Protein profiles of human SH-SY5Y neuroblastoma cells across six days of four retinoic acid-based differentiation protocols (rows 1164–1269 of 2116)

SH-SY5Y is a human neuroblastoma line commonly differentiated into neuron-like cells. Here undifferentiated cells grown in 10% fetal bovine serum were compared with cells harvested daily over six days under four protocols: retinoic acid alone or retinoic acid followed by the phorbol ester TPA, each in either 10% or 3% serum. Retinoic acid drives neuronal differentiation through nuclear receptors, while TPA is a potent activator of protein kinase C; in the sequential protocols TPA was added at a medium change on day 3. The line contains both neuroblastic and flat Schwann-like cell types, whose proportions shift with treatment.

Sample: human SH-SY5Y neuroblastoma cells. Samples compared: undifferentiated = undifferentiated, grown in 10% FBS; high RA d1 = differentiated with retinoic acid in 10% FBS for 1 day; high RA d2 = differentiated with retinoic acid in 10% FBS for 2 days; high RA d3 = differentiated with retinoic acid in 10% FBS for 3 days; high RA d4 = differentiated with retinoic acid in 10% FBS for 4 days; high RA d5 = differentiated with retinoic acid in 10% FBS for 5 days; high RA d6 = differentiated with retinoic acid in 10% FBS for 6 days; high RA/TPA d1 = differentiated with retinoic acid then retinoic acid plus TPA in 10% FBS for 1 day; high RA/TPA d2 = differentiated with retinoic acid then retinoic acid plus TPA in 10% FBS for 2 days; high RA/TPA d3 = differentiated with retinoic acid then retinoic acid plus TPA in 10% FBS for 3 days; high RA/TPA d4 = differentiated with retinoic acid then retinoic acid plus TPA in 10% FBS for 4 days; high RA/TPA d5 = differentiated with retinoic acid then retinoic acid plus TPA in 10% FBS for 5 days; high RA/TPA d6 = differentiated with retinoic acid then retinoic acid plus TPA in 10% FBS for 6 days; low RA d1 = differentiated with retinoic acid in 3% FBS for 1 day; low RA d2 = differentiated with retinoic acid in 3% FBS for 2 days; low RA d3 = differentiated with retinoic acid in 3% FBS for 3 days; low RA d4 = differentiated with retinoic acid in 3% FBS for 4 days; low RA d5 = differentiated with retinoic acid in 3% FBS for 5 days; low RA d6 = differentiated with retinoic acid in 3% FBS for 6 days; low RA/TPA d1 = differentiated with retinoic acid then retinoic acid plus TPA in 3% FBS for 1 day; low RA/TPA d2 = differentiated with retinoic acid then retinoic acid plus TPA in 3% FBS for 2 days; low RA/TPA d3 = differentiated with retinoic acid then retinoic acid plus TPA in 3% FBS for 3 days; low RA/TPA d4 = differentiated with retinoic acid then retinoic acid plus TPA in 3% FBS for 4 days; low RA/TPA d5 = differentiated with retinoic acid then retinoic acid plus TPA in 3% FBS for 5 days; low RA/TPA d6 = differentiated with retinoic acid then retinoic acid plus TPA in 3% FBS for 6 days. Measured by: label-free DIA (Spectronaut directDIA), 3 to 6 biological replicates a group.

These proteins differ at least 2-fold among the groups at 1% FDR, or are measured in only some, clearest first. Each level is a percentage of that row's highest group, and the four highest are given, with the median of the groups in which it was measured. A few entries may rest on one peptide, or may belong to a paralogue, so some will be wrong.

Symbol	Name	Levels
GNAI3	Guanine nucleotide-binding protein G(i) subunit alpha-3	high RA/TPA d2 (100), high RA d6 (97), low RA d1 (95), low RA d5 (93), median of 25 (73)
LMAN1	Protein ERGIC-53	high RA d3 (100), high RA d6 (86), high RA/TPA d6 (65), high RA d5 (49), median of 25 (38)
RPL35A	Large ribosomal subunit protein eL33	undifferentiated (100), low RA/TPA d2 (81), low RA d2 (78), high RA d1 (77), median of 25 (63)
SLC35B2	Adenosine 3'-phospho 5'-phosphosulfate transporter 1	high RA d6 (100), low RA d6 (93), high RA d5 (85), low RA d2 (70), median of 25 (56)
CIT	Citron Rho-interacting kinase	low RA d6 (100), high RA d6 (99), low RA d5 (95), high RA d1 (86), median of 25 (61)
TRMT1L	tRNA (guanine(27)-N(2))-dimethyltransferase	high RA/TPA d6 (100), high RA/TPA d5 (91), high RA d5 (86), high RA d6 (76), median of 25 (61)
SLC5A6	Sodium-dependent multivitamin transporter	high RA d1 (100), low RA d1 (78), high RA d6 (70), low RA d2 (69), median of 25 (49)
SLC25A4	ADP/ATP translocase 1	high RA d6 (100), high RA d3 (93), high RA/TPA d6 (81), low RA d6 (74), median of 25 (59)
SNCA	Alpha-synuclein	low RA/TPA d6 (100), high RA/TPA d3 (85), low RA/TPA d3 (81), high RA d3 (77), median of 25 (63)
TOMM22	Mitochondrial import receptor subunit TOM22 homolog	high RA/TPA d1 (100), low RA/TPA d1 (88), high RA/TPA d3 (65), low RA d4 (62), median of 25 (41)
LNPK	Endoplasmic reticulum junction formation protein lunapark	high RA d3 (100), high RA d6 (69), low RA d6 (55), low RA d2 (49), median of 25 (33)
DPH2	2-(3-amino-3-carboxypropyl)histidine synthase subunit 2	undifferentiated (100), high RA d1 (97), low RA d1 (85), high RA/TPA d1 (84), median of 25 (68)
CHCHD6	MICOS complex subunit MIC25	high RA d6 (100), low RA d3 (91), low RA d5 (89), low RA/TPA d6 (82), median of 25 (70)
ERBIN	Erbin	high RA d3 (100), high RA/TPA d2 (98), high RA/TPA d1 (89), high RA/TPA d3 (86), median of 25 (66)
BUD23	18S rRNA (guanine-N(7))-methyltransferase	high RA/TPA d4 (100), undifferentiated (78), high RA d1 (74), low RA/TPA d4 (72), median of 25 (57)
TMED4	Transmembrane emp24 domain-containing protein 4	high RA d6 (100), high RA/TPA d6 (96), high RA/TPA d5 (86), high RA d5 (79), median of 25 (58)
ATAD1	Outer mitochondrial transmembrane helix translocase	high RA d3 (100), high RA/TPA d6 (70), high RA/TPA d5 (64), high RA d6 (62), median of 25 (47)
BET1L	BET1-like protein	high RA d6 (100), high RA/TPA d6 (92), high RA d5 (89), high RA d3 (80), median of 25 (60)
STX2	Syntaxin-2	low RA d6 (100), low RA d5 (94), high RA d6 (91), high RA/TPA d2 (84), median of 25 (55)
NKRF	NF-kappa-B-repressing factor	high RA/TPA d6 (100), high RA d5 (96), high RA/TPA d5 (94), low RA d6 (90), median of 25 (58)
METTL13	eEF1A lysine and N-terminal methyltransferase	undifferentiated (100), low RA d1 (85), high RA/TPA d1 (75), high RA d2 (75), median of 25 (69)
MTHFD1L	Monofunctional C1-tetrahydrofolate synthase, mitochondrial	low RA/TPA d1 (100), low RA d1 (97), high RA d1 (85), undifferentiated (84), median of 25 (63)
ELMOD2	ELMO domain-containing protein 2	high RA d3 (100), high RA/TPA d6 (79), low RA d6 (78), high RA d6 (77), median of 25 (58)
ZFPL1	Zinc finger protein-like 1	high RA d6 (100), high RA/TPA d6 (76), high RA/TPA d5 (64), high RA d2 (61), median of 25 (47)
TMEM165	Putative divalent cation/proton antiporter TMEM165	high RA d6 (100), high RA d5 (79), high RA/TPA d2 (65), low RA d6 (64), median of 25 (49)
IGSF8	Immunoglobulin superfamily member 8	high RA d6 (100), high RA/TPA d6 (93), high RA/TPA d5 (85), low RA/TPA d5 (78), median of 25 (67)
TP53I3	Quinone oxidoreductase PIG3	undifferentiated (100), high RA d4 (80), high RA d1 (75), low RA/TPA d1 (73), median of 25 (61)
CCDC51	Mitochondrial potassium channel	high RA d3 (100), low RA d1 (64), low RA/TPA d1 (62), high RA/TPA d1 (51), median of 25 (39)
SFXN1	Sideroflexin-1	high RA d6 (100), high RA d4 (82), low RA d5 (81), low RA d6 (80), median of 25 (66)
FAM3C	Protein FAM3C	high RA d6 (100), high RA d5 (83), low RA d6 (65), high RA/TPA d6 (64), median of 25 (57)
QSOX1	Sulfhydryl oxidase 1	high RA/TPA d5 (100), low RA d6 (91), high RA d6 (85), high RA/TPA d4 (77), median of 25 (44)
RRS1	Ribosome biogenesis regulatory protein homolog	high RA d1 (100), undifferentiated (89), low RA d1 (79), high RA d3 (77), median of 25 (59)
LRRC8C	Volume-regulated anion channel subunit LRRC8C	high RA/TPA d6 (100), high RA d6 (95), high RA/TPA d5 (86), high RA d3 (84), median of 25 (54)
WDR75	WD repeat-containing protein 75	undifferentiated (100), low RA d1 (91), high RA d5 (90), high RA d1 (86), median of 25 (67)
PTPN2	Tyrosine-protein phosphatase non-receptor type 2	high RA d1 (100), high RA d3 (89), high RA/TPA d4 (80), high RA d2 (80), median of 25 (60)
SNAP23	Synaptosomal-associated protein 23	high RA d3 (100), high RA d6 (94), low RA d1 (91), high RA/TPA d1 (82), median of 25 (59)
JMJD6	Bifunctional arginine demethylase and lysyl-hydroxylase JMJD6	undifferentiated (100), high RA d1 (99), low RA/TPA d1 (98), low RA d4 (95), median of 25 (71)
RPL38	Large ribosomal subunit protein eL38	undifferentiated (100), high RA/TPA d1 (89), low RA/TPA d1 (87), low RA/TPA d2 (82), median of 25 (54)
RPL37	Large ribosomal subunit protein eL37	undifferentiated (100), low RA/TPA d1 (89), high RA/TPA d1 (79), high RA d4 (78), median of 25 (66)
GNAI2	Guanine nucleotide-binding protein G(i) subunit alpha-2	high RA d3 (100), high RA/TPA d2 (73), low RA d5 (70), high RA d6 (66), median of 25 (48)
CPOX	Oxygen-dependent coproporphyrinogen-III oxidase, mitochondrial	high RA d6 (100), high RA d4 (96), high RA d3 (94), high RA/TPA d2 (85), median of 25 (73)
DBI	Acyl-CoA-binding protein	low RA/TPA d1 (100), low RA/TPA d3 (86), low RA d4 (84), low RA/TPA d4 (76), median of 25 (61)
CEPT1	Choline/ethanolaminephosphotransferase 1	high RA d3 (100), low RA d1 (74), low RA d6 (60), high RA d6 (57), median of 25 (23)
WIPF1	WAS/WASL-interacting protein family member 1	high RA/TPA d6 (100), low RA/TPA d6 (76), low RA/TPA d5 (70), high RA/TPA d5 (66), median of 25 (39)
TM9SF3	Transmembrane 9 superfamily member 3	high RA d6 (100), high RA d5 (74), high RA d2 (69), low RA d6 (63), median of 25 (50)
SMPD1	Sphingomyelin phosphodiesterase	high RA d6 (100), low RA d5 (77), high RA d5 (77), high RA/TPA d3 (75), median of 25 (59)
ITM2B	Integral membrane protein 2B	high RA/TPA d5 (100), low RA/TPA d6 (89), high RA d6 (82), high RA/TPA d6 (69), median of 25 (40)
PHB2	Prohibitin-2	high RA d6 (100), low RA d6 (81), high RA d5 (75), high RA/TPA d6 (72), median of 25 (58)
THEM6	Protein THEM6	high RA d3 (100), high RA d6 (83), low RA d6 (75), high RA/TPA d6 (61), median of 25 (38)
HADHA	Trifunctional enzyme subunit alpha, mitochondrial	high RA d6 (100), high RA/TPA d6 (84), high RA d3 (77), low RA d6 (77), median of 25 (64)
CLUH	Clustered mitochondria protein homolog	undifferentiated (100), high RA d1 (87), high RA/TPA d1 (86), low RA/TPA d2 (71), median of 25 (60)
TRIM36	E3 ubiquitin-protein ligase TRIM36	low RA/TPA d5 (100), low RA/TPA d6 (70), high RA/TPA d6 (70), low RA d6 (62), median of 20 (34)
HRAS	GTPase HRas	high RA d6 (100), low RA d6 (87), high RA/TPA d2 (86), low RA d1 (84), median of 25 (70)
COMMD8	COMM domain-containing protein 8	low RA/TPA d6 (100), high RA/TPA d4 (84), high RA/TPA d5 (71), low RA/TPA d4 (66), median of 25 (49)
DAB2IP	Disabled homolog 2-interacting protein	high RA/TPA d6 (100), high RA/TPA d5 (99), low RA/TPA d6 (77), low RA/TPA d5 (66), median of 25 (40)
ECI1	Enoyl-CoA delta isomerase 1, mitochondrial	high RA d4 (100), high RA d6 (99), high RA/TPA d6 (94), low RA d6 (92), median of 25 (73)
PC	Pyruvate carboxylase, mitochondrial	low RA d1 (100), undifferentiated (94), low RA/TPA d1 (91), high RA d4 (90), median of 25 (72)
GINS3	DNA replication complex GINS protein PSF3	high RA d1 (100), undifferentiated (100), low RA d4 (95), high RA/TPA d1 (94), median of 25 (84)
ORC6	Origin recognition complex subunit 6	undifferentiated (100), high RA/TPA d4 (88), high RA d1 (83), low RA d6 (76), median of 25 (53)
RPL36A	Large ribosomal subunit protein eL42	undifferentiated (100), high RA d1 (78), low RA/TPA d2 (77), low RA/TPA d1 (73), median of 25 (60)
A0A8I5KWQ7	FERM domain-containing protein	low RA d1 (100), low RA d6 (85), low RA d2 (78), high RA d1 (68), median of 25 (49)
ELAVL2	ELAV-like protein 2	low RA d4 (100), low RA/TPA d6 (99), low RA/TPA d4 (97), low RA/TPA d5 (95), median of 25 (66)
DEK	Protein DEK	high RA d3 (100), low RA d1 (73), high RA d2 (73), high RA d1 (71), median of 25 (59)
RHBDD2	Rhomboid domain-containing protein 2	high RA d3 (100), high RA d6 (90), low RA d6 (89), high RA/TPA d6 (76), median of 25 (40)
MKI67	Proliferation marker protein Ki-67	high RA d6 (100), high RA/TPA d1 (90), high RA d5 (90), low RA d4 (89), median of 25 (74)
SMG5	Nonsense-mediated mRNA decay factor SMG5	low RA/TPA d1 (100), high RA d1 (76), high RA d4 (72), low RA/TPA d4 (69), median of 25 (57)
PRMT9	Protein arginine N-methyltransferase 9	low RA d5 (100), high RA/TPA d3 (98), low RA d3 (81), high RA/TPA d2 (80), median of 25 (44)
EED	Polycomb protein EED	high RA/TPA d1 (100), high RA d1 (98), high RA d2 (95), undifferentiated (94), median of 25 (74)
PAFAH2	Platelet-activating factor acetylhydrolase 2, cytoplasmic	low RA d2 (100), high RA d6 (100), high RA d4 (94), high RA d5 (87), median of 25 (80)
UBAP1	Ubiquitin-associated protein 1	low RA/TPA d1 (100), high RA/TPA d3 (76), low RA d5 (75), low RA d4 (73), median of 13 (43)
ASF1B	Histone chaperone ASF1B	high RA/TPA d1 (100), undifferentiated (92), low RA/TPA d1 (87), high RA d1 (86), median of 25 (62)
BUB1B	Mitotic checkpoint serine/threonine-protein kinase BUB1 beta	high RA d1 (100), high RA/TPA d1 (89), undifferentiated (85), low RA/TPA d4 (85), median of 25 (64)
ABCF2	ATP-binding cassette sub-family F member 2	high RA d1 (100), undifferentiated (89), high RA/TPA d4 (86), high RA d5 (75), median of 25 (57)
SOD2	Superoxide dismutase [Mn], mitochondrial	high RA/TPA d6 (100), high RA/TPA d5 (78), low RA/TPA d6 (76), low RA d6 (73), median of 25 (62)
PUS7	Pseudouridylate synthase 7 homolog	undifferentiated (100), high RA d1 (81), high RA d3 (68), high RA d2 (68), median of 25 (57)
CD81	CD81 antigen	high RA d3 (100), high RA d6 (99), high RA/TPA d6 (80), high RA/TPA d2 (79), median of 25 (64)
DNAJC13	DnaJ homolog subfamily C member 13	high RA/TPA d6 (100), low RA d6 (99), high RA d6 (89), low RA/TPA d5 (88), median of 25 (64)
RPS9	Small ribosomal subunit protein uS4	undifferentiated (100), low RA/TPA d1 (82), low RA/TPA d2 (81), high RA d1 (80), median of 25 (68)
SUPT6H	Transcription elongation factor SPT6	undifferentiated (100), high RA d1 (97), low RA d1 (94), high RA d4 (90), median of 25 (75)
PPM1E	Protein phosphatase 1E	low RA/TPA d6 (100), low RA/TPA d3 (90), low RA/TPA d5 (87), low RA d4 (82), median of 25 (67)
BCAP29	B-cell receptor-associated protein 29	low RA d6 (100), high RA d3 (95), high RA/TPA d6 (93), high RA d6 (84), median of 25 (45)
NDUFB1	NADH dehydrogenase [ubiquinone] 1 beta subcomplex subunit 1	high RA d3 (100), low RA d1 (83), high RA/TPA d2 (71), high RA d6 (68), median of 25 (45)
P4HA1	Prolyl 4-hydroxylase subunit alpha-1	low RA d2 (100), high RA d4 (97), high RA d6 (96), high RA d3 (96), median of 25 (79)
HMGB3	High mobility group protein B3	undifferentiated (100), high RA d2 (83), high RA d3 (82), low RA/TPA d2 (82), median of 25 (67)
CELF3	CUGBP Elav-like family member 3	low RA d6 (100), low RA d4 (97), low RA/TPA d6 (96), low RA/TPA d3 (82), median of 25 (69)
TMEM109	Voltage-gated monoatomic cation channel TMEM109	low RA d6 (100), high RA d3 (97), low RA d1 (68), high RA d6 (68), median of 25 (39)
STAT3	Signal transducer and activator of transcription	high RA d5 (100), high RA d4 (99), high RA d6 (95), high RA/TPA d6 (90), median of 25 (73)
RAB8A	Ras-related protein Rab-8A	high RA d3 (100), low RA d2 (63), low RA d1 (63), high RA d1 (62), median of 25 (46)
TMED3	Transmembrane emp24 domain-containing protein 3	high RA/TPA d6 (100), high RA/TPA d5 (87), low RA/TPA d6 (85), high RA d6 (84), median of 25 (53)
EFNB3	Ephrin-B3	low RA d6 (100), high RA d6 (85), high RA d3 (75), low RA d5 (75), median of 25 (62)
SLC39A6	Zinc transporter ZIP6	high RA d6 (100), high RA d3 (95), low RA d2 (82), high RA/TPA d3 (77), median of 25 (62)
FABP5	Fatty acid-binding protein 5	undifferentiated (100), high RA/TPA d1 (93), low RA/TPA d1 (82), low RA d4 (78), median of 25 (70)
RIC8B	Chaperone Ric-8B	high RA/TPA d5 (100), high RA/TPA d6 (98), high RA/TPA d4 (95), low RA/TPA d5 (72), median of 25 (55)
ATCAY	Caytaxin	high RA/TPA d6 (100), high RA/TPA d5 (83), high RA/TPA d4 (76), low RA/TPA d4 (73), median of 25 (53)
SGPL1	Sphingosine-1-phosphate lyase 1	high RA d3 (100), high RA d6 (78), low RA d6 (52), low RA d2 (46), median of 25 (29)
GNS	N-acetylglucosamine-6-sulfatase	high RA d6 (100), high RA/TPA d6 (87), low RA d6 (85), high RA/TPA d5 (83), median of 25 (70)
GNA14	Guanine nucleotide-binding protein subunit alpha-14	high RA d3 (100), high RA d6 (95), low RA d6 (94), low RA d5 (88), median of 24 (43)
POLRMT	DNA-directed RNA polymerase, mitochondrial	high RA d1 (100), low RA d6 (91), high RA d4 (73), high RA d3 (72), median of 25 (56)
CPT2	Carnitine O-palmitoyltransferase 2, mitochondrial	high RA d6 (100), high RA d4 (98), high RA/TPA d6 (91), low RA/TPA d6 (89), median of 25 (71)
METTL15	12S rRNA N(4)-cytidine methyltransferase METTL15	high RA/TPA d6 (100), high RA d6 (94), low RA/TPA d6 (75), high RA/TPA d5 (72), median of 25 (65)
IPO8	Importin-8	undifferentiated (100), high RA d1 (90), low RA d1 (79), low RA/TPA d2 (76), median of 25 (68)
LGALS8	Galectin-8	low RA d2 (100), low RA d1 (97), low RA/TPA d1 (91), high RA/TPA d2 (86), median of 25 (73)
OGDH	2-oxoglutarate dehydrogenase complex component E1	high RA d6 (100), high RA/TPA d6 (99), low RA/TPA d6 (91), low RA/TPA d5 (87), median of 25 (67)
TSPAN3	Tetraspanin-3	low RA/TPA d2 (100), low RA d4 (91), undifferentiated (90), high RA d1 (82), median of 25 (57)
NRGN	Neurogranin	low RA/TPA d2 (100), low RA d5 (95), low RA/TPA d3 (93), high RA/TPA d3 (91), median of 25 (67)
ATP5IF1	ATPase inhibitor, mitochondrial	high RA d4 (100), high RA d6 (97), low RA/TPA d1 (94), low RA d3 (93), median of 25 (72)